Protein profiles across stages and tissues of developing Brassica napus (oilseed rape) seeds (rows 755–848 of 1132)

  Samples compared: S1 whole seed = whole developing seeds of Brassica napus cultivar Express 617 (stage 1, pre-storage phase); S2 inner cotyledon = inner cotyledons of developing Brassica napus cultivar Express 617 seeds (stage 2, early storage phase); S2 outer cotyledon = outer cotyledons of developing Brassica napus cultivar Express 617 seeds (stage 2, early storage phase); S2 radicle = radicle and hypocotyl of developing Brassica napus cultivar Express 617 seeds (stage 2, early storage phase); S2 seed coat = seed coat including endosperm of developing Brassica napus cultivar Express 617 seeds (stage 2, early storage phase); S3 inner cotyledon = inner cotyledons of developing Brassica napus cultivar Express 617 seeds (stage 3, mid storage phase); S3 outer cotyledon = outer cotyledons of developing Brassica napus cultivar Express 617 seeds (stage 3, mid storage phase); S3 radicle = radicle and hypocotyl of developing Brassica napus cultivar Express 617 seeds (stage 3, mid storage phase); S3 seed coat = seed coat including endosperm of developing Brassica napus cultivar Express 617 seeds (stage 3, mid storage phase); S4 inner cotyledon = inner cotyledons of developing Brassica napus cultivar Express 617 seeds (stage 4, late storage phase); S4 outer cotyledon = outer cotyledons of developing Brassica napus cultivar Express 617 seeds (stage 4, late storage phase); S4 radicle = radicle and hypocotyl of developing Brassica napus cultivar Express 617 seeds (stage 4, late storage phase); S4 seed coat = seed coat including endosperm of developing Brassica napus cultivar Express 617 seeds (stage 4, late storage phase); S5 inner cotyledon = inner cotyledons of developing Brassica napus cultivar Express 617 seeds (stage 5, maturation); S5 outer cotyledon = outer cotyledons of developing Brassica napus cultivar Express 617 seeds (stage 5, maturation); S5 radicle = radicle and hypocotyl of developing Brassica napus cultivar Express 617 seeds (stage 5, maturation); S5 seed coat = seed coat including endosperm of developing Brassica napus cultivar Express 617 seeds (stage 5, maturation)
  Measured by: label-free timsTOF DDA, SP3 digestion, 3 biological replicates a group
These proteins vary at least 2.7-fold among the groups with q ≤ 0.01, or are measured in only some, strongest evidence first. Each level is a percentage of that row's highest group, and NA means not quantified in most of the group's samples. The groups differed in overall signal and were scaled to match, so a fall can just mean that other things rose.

| id | protein name | S1 whole seed | S2 inner cotyledon | S2 outer cotyledon | S2 radicle | S2 seed coat | S3 inner cotyledon | S3 outer cotyledon | S3 radicle | S3 seed coat | S4 inner cotyledon | S4 outer cotyledon | S4 radicle | S4 seed coat | S5 inner cotyledon | S5 outer cotyledon | S5 radicle | S5 seed coat |
| --- | --- | --- | --- | --- | --- | --- | --- | --- | --- | --- | --- | --- | --- | --- | --- | --- | --- | --- |
| C09p76010.1_BnaDAR | XP_013584980.1 IAA-amino acid hydrolase ILR1 | 89 | 47 | 34 | 34 | 75 | 57 | 39 | 73 | 67 | 47 | 41 | 41 | 53 | 17 | 16 | 21 | 100 |
| C04p59950.1_BnaDAR | XP_013643554.1 probable 2-oxoacid dependent dioxygenase | 9 | NA | NA | NA | 20 | NA | NA | NA | 21 | NA | NA | NA | 21 | NA | NA | 100 | 63 |
| A04p01770.1_BnaDAR | XP_013742062.1 eukaryotic translation initiation factor 4G-like isoform X1 | 34 | 100 | 94 | 76 | 19 | 35 | 28 | 21 | 24 | 11 | NA | NA | 13 | NA | NA | 28 | 34 |
| C07p61590.1_BnaDAR | XP_013593074.1 probable serine protease EDA2 | 36 | 24 | 22 | 39 | 37 | 23 | 34 | 44 | 31 | 92 | 62 | 77 | 61 | 100 | 95 | 80 | 81 |
| A08p18880.1_BnaDAR | XP_013720296.1 protein arginine N-methyltransferase 1.5-like | 100 | 79 | 96 | 80 | 87 | 99 | 68 | 80 | 45 | 50 | 12 | 15 | 34 | 70 | 53 | 39 | 12 |
| A06p09330.1_BnaDAR | XP_013638103.1 transaldolase isoform X1 | 31 | 66 | 69 | 80 | 49 | 65 | 79 | 83 | 58 | 84 | 100 | 86 | 66 | 37 | 45 | 31 | 20 |
| A05p05120.1_BnaDAR | XP_013747965.1 elongation factor G-2, mitochondrial | 58 | 100 | 74 | 89 | 53 | 51 | 53 | 48 | 46 | 14 | 11 | NA | 25 | NA | NA | 27 | 48 |
| A03p55440.1_BnaDAR | XP_009137464.1 glucose-6-phosphate isomerase 1, chloroplastic | 62 | 90 | 77 | 80 | 73 | 100 | 91 | 72 | 82 | 92 | 90 | 81 | 74 | 68 | 59 | 30 | 41 |
| A06p30760.1_BnaDAR | XP_009150475.1 glutamate--tRNA ligase, chloroplastic/mitochondrial | 22 | 82 | 100 | 62 | 16 | 57 | 51 | 27 | 22 | 20 | 21 | 27 | 17 | NA | NA | NA | NA |
| C05p60700.1_BnaDAR | XP_013585534.1 PREDICTED: uncharacterized protein At3g06530-like isoform X2 | 34 | 71 | 100 | 54 | 9 | 37 | 19 | 20 | NA | NA | NA | NA | NA | NA | NA | 51 | NA |
| A08p19070.1_BnaDAR | XP_013720411.1 serine carboxypeptidase-like 29 | 50 | 31 | 33 | 53 | 31 | 38 | 33 | 60 | 30 | 44 | 40 | 88 | 22 | 29 | 52 | 100 | 36 |
| A01p20180.1_BnaDAR | XP_022573738.1 ubiquitin-like domain-containing CTD phosphatase | 100 | 28 | 56 | 36 | 92 | 40 | 39 | 42 | 59 | 47 | 36 | 22 | 60 | 49 | 16 | 46 | 50 |
| A02p05780.1_BnaDAR | XP_009126387.2 mitochondrial dicarboxylate/tricarboxylate transporter DTC | 100 | 67 | 87 | 51 | 80 | 46 | 79 | 27 | 83 | 51 | 63 | 11 | 93 | 31 | 24 | 19 | 62 |
| A05p42670.1_BnaDAR | XP_013750759.2 bifunctional L-3-cyanoalanine synthase/cysteine synthase D1-like isoform X1 | 55 | 30 | 31 | 24 | 73 | 26 | 26 | 21 | 83 | 32 | 40 | 34 | 100 | 16 | 41 | 26 | 37 |
| C03p06760.1_BnaDAR | XP_013628826.1 glucose-6-phosphate 1-dehydrogenase 2, chloroplastic | 21 | 68 | 65 | 82 | 23 | 95 | 100 | 89 | 30 | 89 | 80 | 65 | NA | NA | NA | NA | NA |
| A02p20130.1_BnaDAR | XP_009128120.1 endoglucanase 10 | 100 | 45 | 36 | 56 | 95 | 56 | 37 | 59 | 94 | 24 | 17 | 17 | 50 | NA | NA | NA | NA |
| A08p37410.1_BnaDAR | XP_013693246.1 basic 7S globulin-like | 47 | NA | NA | NA | 52 | NA | NA | NA | 38 | NA | NA | NA | 64 | NA | NA | 11 | 100 |
| A03p46450.1_BnaDAR | XP_013672929.1 calcium sensing receptor, chloroplastic | 33 | 78 | 70 | 73 | 43 | 63 | 78 | 56 | 61 | 86 | 100 | 59 | 52 | NA | NA | NA | 18 |
| A06p09420.1_BnaDAR | No Annotation | 64 | 59 | 61 | 39 | 100 | 34 | 49 | 53 | 89 | NA | 17 | 16 | 93 | NA | NA | NA | 30 |
| C09p53300.1_BnaDAR | XP_013660691.1 4-hydroxy-3-methylbut-2-en-1-yl diphosphate synthase (ferredoxin), chloroplastic isoform X1 | 54 | 88 | 98 | 65 | 67 | 72 | 100 | 45 | 53 | 39 | 28 | 16 | 48 | NA | NA | NA | NA |
| A08p23450.1_BnaDAR | XP_009109454.1 apoptotic chromatin condensation inducer in the nucleus | 45 | 59 | 100 | 92 | 38 | 51 | 77 | 61 | 36 | 17 | 53 | 19 | 6 | 53 | 40 | 46 | 36 |
| A09p15640.1_BnaDAR |  | 100 | 97 | 99 | 90 | 89 | 77 | 75 | 62 | 92 | 56 | 69 | 43 | 94 | 33 | 30 | 27 | 72 |
| A06p44850.1_BnaDAR | XP_009101396.2 sister chromatid cohesion protein PDS5 homolog B | 100 | 79 | 97 | 88 | 87 | 91 | 88 | 70 | 65 | 50 | 31 | 29 | 92 | 20 | NA | NA | 46 |
| A05p15770.1_BnaDAR |  | 35 | 80 | 76 | 100 | 18 | 48 | 39 | 51 | 12 | NA | 18 | NA | 9 | NA | NA | NA | NA |
| A06p01640.1_BnaDAR |  | 75 | 38 | 75 | 46 | 65 | 57 | 64 | 53 | 100 | 39 | 46 | 34 | 88 | NA | 16 | NA | 37 |
| C03p40270.1_BnaDAR | XP_013628998.1 histidine--tRNA ligase, cytoplasmic-like | 100 | 86 | 94 | 77 | 83 | 89 | 82 | 82 | 83 | 75 | 49 | 53 | 68 | 26 | 51 | 64 | 65 |
| A04p23670.1_BnaDAR |  | 72 | 54 | 83 | 37 | 97 | 64 | 48 | 33 | 100 | 39 | 48 | 25 | 86 | 14 | 37 | 46 | 97 |
| A06p46020.1_BnaDAR |  | 44 | 87 | 87 | 79 | 52 | 99 | 85 | 88 | 52 | 100 | 98 | 87 | 52 | 41 | 53 | 34 | 41 |
| A10p19040.1_BnaDAR | XP_022549104.1 protein argonaute 9-like | 100 | NA | NA | NA | 11 | NA | NA | NA | 5 | NA | NA | NA | 6 | NA | NA | NA | NA |
| A02p02640.1_BnaDAR | XP_022554729.1 DEAD-box ATP-dependent RNA helicase 46-like isoform X2 | 42 | 84 | 71 | 100 | 35 | 60 | 54 | 63 | 21 | 32 | 30 | 38 | NA | NA | NA | NA | NA |
| C04p32490.1_BnaDAR | XP_013635850.1 eukaryotic translation initiation factor 4G | 66 | 87 | 92 | 100 | 58 | 59 | 61 | 62 | 59 | 22 | 29 | 18 | 37 | 41 | 45 | 76 | 77 |
| BNapus_Darmor_BZH_scaffold_38p00470.1_Bn | XP_009126557.1 histone deacetylase HDT2 | 59 | 74 | 100 | 83 | 33 | 86 | 77 | 79 | 31 | 56 | 35 | 58 | NA | 66 | 76 | 82 | 26 |
| A10p13760.1_BnaDAR | XP_018510789.1 myrosinase-binding protein 2 isoform X5 | NA | NA | NA | NA | NA | NA | NA | 11 | NA | 46 | 56 | 36 | NA | 100 | 100 | 60 | 36 |
| C06p05660.1_BnaDAR | XP_013591575.1 formate--tetrahydrofolate ligase | 100 | 65 | 62 | 81 | 70 | 65 | 53 | 75 | 75 | 58 | 36 | 60 | 58 | 20 | 28 | 34 | 40 |
| A04p22260.1_BnaDAR |  | NA | 26 | 26 | 42 | NA | 18 | 18 | 14 | NA | 20 | NA | 21 | NA | 64 | 77 | 100 | 63 |
| A05p17530.1_BnaDAR |  | 27 | NA | NA | NA | 48 | 10 | NA | NA | 55 | NA | NA | NA | 100 | NA | NA | NA | NA |
| A06p04490.1_BnaDAR | XP_013655454.1 bifunctional D-cysteine desulfhydrase/1-aminocyclopropane-1-carboxylate deaminase, mitochondrial-like | 60 | 79 | 85 | 77 | 84 | 79 | 97 | 73 | 67 | 80 | 73 | 76 | 100 | 37 | 35 | 15 | 53 |
| A09p62570.1_BnaDAR |  | 84 | 31 | 28 | 25 | 100 | NA | 18 | 14 | 98 | NA | NA | NA | 77 | NA | NA | NA | 24 |
| A02p23520.1_BnaDAR | XP_009128420.1 P-loop guanosine triphosphatase YjiA | 70 | 77 | 95 | 81 | 59 | 100 | 89 | 76 | 54 | 83 | 71 | 60 | 20 | 34 | 17 | 26 | NA |
| C06p45330.1_BnaDAR | XP_013701603.1 UDP-glucose:glycoprotein glucosyltransferase-like isoform X2 | 94 | 63 | 57 | 76 | 95 | 62 | 59 | 78 | 100 | 60 | 50 | 64 | 97 | 27 | 31 | 42 | 80 |
| A06p30450.1_BnaDAR | XP_013643025.1 probable glucan 1,3-alpha-glucosidase | 97 | 45 | 47 | 50 | 100 | 47 | 34 | 59 | 90 | 45 | 27 | 44 | 69 | 24 | 30 | 19 | 43 |
| C01p15580.1_BnaDAR | XP_013605942.1 subtilisin-like protease SBT3.3 | 99 | NA | NA | NA | 100 | NA | NA | NA | 95 | NA | NA | NA | 70 | NA | NA | NA | 23 |
| A03p56080.1_BnaDAR |  | 25 | 27 | 28 | 25 | 37 | 37 | 29 | 31 | 31 | 13 | 23 | 29 | 26 | 100 | 92 | 55 | 69 |
| A07p06850.1_BnaDAR | NP_001303131.1 glucose-1-phosphate adenylyltransferase small subunit, chloroplastic | 47 | 88 | 97 | 86 | 62 | 83 | 100 | 88 | 56 | 85 | 100 | 54 | 62 | 44 | 48 | 34 | 28 |
| A01p17560.1_BnaDAR | XP_013741199.1 arginine--tRNA ligase, cytoplasmic-like isoform X1 | 88 | 97 | 87 | 85 | 94 | 71 | 100 | 65 | 85 | 59 | 65 | 60 | 90 | 23 | 34 | 48 | 73 |
| A05p41110.1_BnaDAR |  | 73 | 83 | 68 | 59 | 100 | 90 | 64 | 66 | 87 | 61 | 67 | 24 | 62 | 59 | 65 | 28 | 26 |
| A01p36310.1_BnaDAR | XP_009113523.1 beta-glucosidase 44 | 57 | 45 | 34 | 36 | 79 | 28 | 42 | 52 | 63 | 37 | 34 | 84 | 100 | 48 | 35 | 65 | 89 |
| C04p57340.1_BnaDAR | XP_022556992.1 superoxide dismutase | 36 | 39 | 36 | 42 | 39 | 44 | 46 | 42 | 40 | 69 | 58 | 71 | 25 | 99 | 96 | 76 | 100 |
| A06p46360.1_BnaDAR |  | 22 | 87 | 100 | 31 | 22 | 16 | 32 | NA | 14 | NA | NA | NA | 29 | NA | NA | NA | 12 |
| A10p31650.1_BnaDAR |  | 36 | 79 | 79 | 75 | 46 | 96 | 90 | 89 | 39 | 100 | 100 | 72 | 43 | 71 | 57 | 73 | 70 |
| C03p24950.1_BnaDAR |  | 37 | 76 | 100 | 89 | 69 | 91 | 69 | 78 | 49 | 64 | 69 | 74 | 66 | 27 | 27 | 38 | 23 |
| C01p46160.1_BnaDAR | XP_013609051.1 trithorax group protein osa-like | 56 | 87 | 93 | 73 | 51 | 66 | 75 | 71 | 43 | 88 | 65 | 53 | 20 | 100 | 83 | 53 | 57 |
| C03p71230.1_BnaDAR | XP_013630109.1 beta-glucosidase BoGH3B | 72 | 73 | 63 | 73 | 77 | 61 | 84 | 81 | 92 | 95 | 100 | 93 | 87 | 31 | 38 | 32 | 34 |
| A03p21850.1_BnaDAR |  | 35 | 23 | 25 | 21 | 39 | 28 | 33 | 25 | 40 | 46 | 49 | 60 | 31 | 100 | 91 | 86 | 59 |
| A10p12990.1_BnaDAR | XP_009120095.1 fasciclin-like arabinogalactan protein 1 | 50 | 73 | 74 | 57 | 18 | 82 | 85 | 100 | 24 | 74 | 79 | 75 | 68 | 65 | 59 | 63 | 27 |
| A07p11280.1_BnaDAR | XP_013653252.1 tyrosine--tRNA ligase 2, cytoplasmic | 73 | 89 | 83 | 100 | 42 | 74 | 75 | 75 | 69 | 65 | 51 | 83 | 39 | 24 | 12 | 49 | 30 |
| A09p00240.1_BnaDAR | XP_013660667.1 rhodanese-like domain-containing protein 4, chloroplastic | 36 | 84 | 73 | 75 | 42 | 72 | 90 | 72 | 53 | 98 | 100 | 57 | 66 | 42 | 26 | NA | 22 |
| A03p17220.1_BnaDAR |  | 47 | 35 | 32 | 40 | 46 | 32 | 43 | 41 | 48 | 57 | 72 | 83 | 48 | 83 | 84 | 100 | 84 |
| A02p11240.1_BnaDAR | XP_009127189.1 ATP-dependent zinc metalloprotease FTSH 11, chloroplastic/mitochondrial | 17 | 69 | 100 | 52 | 17 | 46 | 55 | 38 | 15 | NA | NA | NA | NA | NA | NA | NA | NA |
| A01p30940.1_BnaDAR | XP_013728754.1 dihydroxy-acid dehydratase, chloroplastic-like | 37 | 91 | 100 | 72 | 33 | 88 | 77 | 72 | 39 | 82 | 91 | 74 | 50 | 35 | 22 | 46 | 40 |
| A01p32610.1_BnaDAR | NP_188891.1 spindle assembly abnormal protein | 32 | 81 | 100 | 86 | 34 | 66 | 73 | 69 | 41 | 38 | 44 | 33 | 26 | 36 | 45 | 39 | 28 |
| BNapus_Darmor_BZH_scaffold_253p00270.1_B |  | 40 | 70 | 82 | 73 | 56 | 98 | 81 | 75 | 53 | 100 | 90 | 85 | 72 | 39 | 37 | NA | 27 |
| A08p07200.1_BnaDAR | XP_013642857.1 chloroplast envelope quinone oxidoreductase homolog | 61 | 53 | 64 | 53 | 18 | 77 | 58 | 82 | 26 | 76 | 54 | 98 | 43 | 100 | 76 | 90 | 83 |
| A03p28290.1_BnaDAR | XP_013735088.1 arginase 1, mitochondrial isoform X1 | 40 | 35 | 21 | 20 | 70 | 23 | 23 | 16 | 60 | 48 | 53 | 22 | 54 | 75 | 100 | 35 | 85 |
| A05p44530.1_BnaDAR | XP_009147436.2 peptidyl-prolyl cis-trans isomerase CYP38, chloroplastic | 38 | 100 | 91 | 71 | 15 | 70 | 78 | 62 | 37 | 72 | 84 | 59 | 54 | 89 | 41 | 37 | 82 |
| C03p77170.1_BnaDAR | XP_013628114.1 E3 ubiquitin-protein ligase UPL3 | 80 | 81 | 97 | 76 | 83 | 81 | 69 | 59 | 71 | 48 | 25 | 24 | 100 | 36 | 44 | 50 | 95 |
| A03p63880.1_BnaDAR | XP_009138388.1 phospholipase D delta | 77 | 49 | 37 | 39 | 65 | 51 | 38 | 70 | 61 | 100 | 53 | 69 | 41 | 76 | 64 | 11 | 39 |
| A04p10760.1_BnaDAR | AKQ98338.1 glutamine synthetase 1.1 | 100 | 18 | 33 | 33 | 98 | 29 | 19 | 29 | 92 | 31 | 27 | 18 | 94 | 49 | 60 | 41 | 68 |
| C08p23960.1_BnaDAR | XP_013605140.1 oxalate--CoA ligase | 36 | 26 | 28 | 39 | 40 | 34 | 35 | 44 | 45 | 38 | 51 | 48 | 34 | 92 | 100 | 100 | 65 |
| A10p22830.1_BnaDAR | XP_009121503.1 stearoyl-[acyl-carrier-protein] 9-desaturase 3, chloroplastic | 17 | 35 | 28 | 49 | 36 | 43 | 62 | 70 | 60 | 79 | 79 | 100 | 34 | NA | NA | NA | NA |
| A02p17740.1_BnaDAR | XP_013666572.1 patellin-3-like | 59 | 60 | 55 | 52 | 48 | 75 | 75 | 89 | 53 | 100 | 91 | 80 | 50 | 80 | 43 | 67 | 24 |
| A10p18250.1_BnaDAR | XP_009120645.2 AP-2 complex subunit alpha-1 isoform X2 | 97 | 80 | 72 | 75 | 100 | 81 | 89 | 78 | 100 | 64 | 59 | 62 | 68 | 24 | 32 | 30 | 30 |
| A09p43620.1_BnaDAR | NP_001326234.1 Transducin/WD40 repeat-like superfamily protein | 100 | 33 | 30 | 40 | 88 | 49 | 26 | 27 | 84 | 41 | 16 | NA | 38 | NA | NA | NA | 16 |
| A04p21330.1_BnaDAR | XP_009140844.1 alpha-L-fucosidase 1 | 23 | NA | NA | NA | 25 | NA | NA | NA | 21 | 10 | 11 | NA | 36 | 21 | 14 | 23 | 100 |
| C04p46280.1_BnaDAR | XP_013642882.1 DExH-box ATP-dependent RNA helicase DExH18, mitochondrial-like | 24 | 46 | 47 | 58 | 27 | 56 | 67 | 71 | 25 | 66 | 67 | 87 | 43 | 100 | 92 | 83 | 83 |
| C06p17940.1_BnaDAR |  | 86 | 54 | 44 | 49 | 96 | 72 | 59 | 67 | 100 | 42 | 27 | 39 | 97 | 22 | 26 | 22 | 40 |
| A02p27410.1_BnaDAR | XP_009123690.2 allene oxide synthase, chloroplastic | 58 | NA | NA | NA | 90 | NA | NA | NA | 90 | NA | NA | NA | 100 | NA | 35 | NA | 58 |
| A05p09030.1_BnaDAR | XP_009143552.2 callose synthase 10 | 82 | 72 | 57 | 42 | 100 | 56 | 29 | 61 | 70 | 13 | 18 | 17 | 52 | NA | NA | NA | NA |
| A10p00620.1_BnaDAR | XP_013666328.1 aspartyl protease family protein 2 | 9 | 65 | 86 | 100 | NA | 60 | 56 | 43 | NA | 53 | 83 | 34 | NA | 51 | 79 | 46 | 41 |
| A05p36980.1_BnaDAR | XP_013749939.1 cysteine proteinase inhibitor 6 | 51 | 28 | 34 | 53 | 72 | 29 | 46 | 50 | 63 | 31 | 33 | 62 | 68 | 100 | 84 | 91 | 75 |
| A03p31650.1_BnaDAR |  | 23 | 45 | 39 | 48 | 25 | 39 | 46 | 61 | 18 | 53 | 56 | 100 | 27 | 46 | 42 | 57 | 38 |
| A02p31890.1_BnaDAR |  | 18 | 87 | 69 | 69 | 38 | 87 | 100 | 82 | 40 | 59 | 56 | NA | 10 | NA | NA | NA | NA |
| A01p12370.1_BnaDAR | XP_013644092.1 late embryogenesis abundant protein 1-like | NA | NA | NA | NA | NA | NA | NA | NA | NA | NA | NA | 20 | NA | 75 | 82 | 100 | 78 |
| C04p46200.1_BnaDAR | XP_013728617.1 AIG2-like protein A | 45 | 28 | 29 | 35 | 43 | 19 | 30 | 54 | 65 | 40 | 28 | 68 | 51 | 100 | 79 | 93 | 68 |
| A06p05730.1_BnaDAR | DAA64878.1 TPA_inf: L18 ribosomal protein Heart Stopper | 50 | 43 | 36 | 33 | 61 | 28 | 27 | 39 | 59 | 55 | 33 | 69 | 66 | 77 | 86 | 86 | 100 |
| A03p24340.1_BnaDAR |  | NA | NA | NA | NA | NA | NA | NA | NA | NA | NA | NA | NA | NA | NA | NA | 14 | 100 |
| A08p22930.1_BnaDAR | XP_013629229.1 heat shock 70 kDa protein 9, mitochondrial | 76 | 88 | 88 | 84 | 100 | 76 | 78 | 67 | 77 | 33 | 46 | 29 | 65 | 57 | 35 | 56 | 53 |
| A09p01480.1_BnaDAR | XP_009111325.1 vacuolar protein sorting-associated protein 51 homolog | 68 | 24 | 16 | 23 | 100 | 23 | 14 | 27 | 90 | 25 | 35 | 25 | 83 | NA | NA | NA | NA |
| A02p42350.1_BnaDAR |  | NA | NA | NA | 28 | NA | 20 | 30 | 64 | NA | 53 | 71 | 75 | NA | 87 | 79 | 62 | 100 |
| C04p71030.1_BnaDAR | XP_013687962.1 beta-glucosidase 15-like | 49 | 31 | 23 | 30 | 54 | 44 | 33 | 50 | 49 | 65 | 48 | 71 | 44 | 84 | 55 | 76 | 100 |
| C03p23060.1_BnaDAR | XP_013683603.1 probable sucrose-phosphatase 2 | 55 | 26 | 27 | 38 | 66 | 42 | 21 | 45 | 73 | 42 | 41 | 52 | 100 | 47 | 43 | 54 | 76 |
| C08p15190.1_BnaDAR | No Annotation | 35 | 12 | 39 | 12 | 55 | 12 | 17 | 31 | 59 | 11 | 24 | 19 | 100 | NA | NA | NA | NA |
| A07p36130.1_BnaDAR |  | 60 | 93 | 85 | 87 | 49 | 100 | 95 | 76 | 63 | 94 | 62 | 50 | 40 | NA | NA | NA | NA |
| A05p12720.1_BnaDAR |  | 94 | 40 | 48 | 48 | 100 | 56 | 52 | 60 | 68 | 59 | 52 | 32 | 77 | 21 | 29 | 33 | 33 |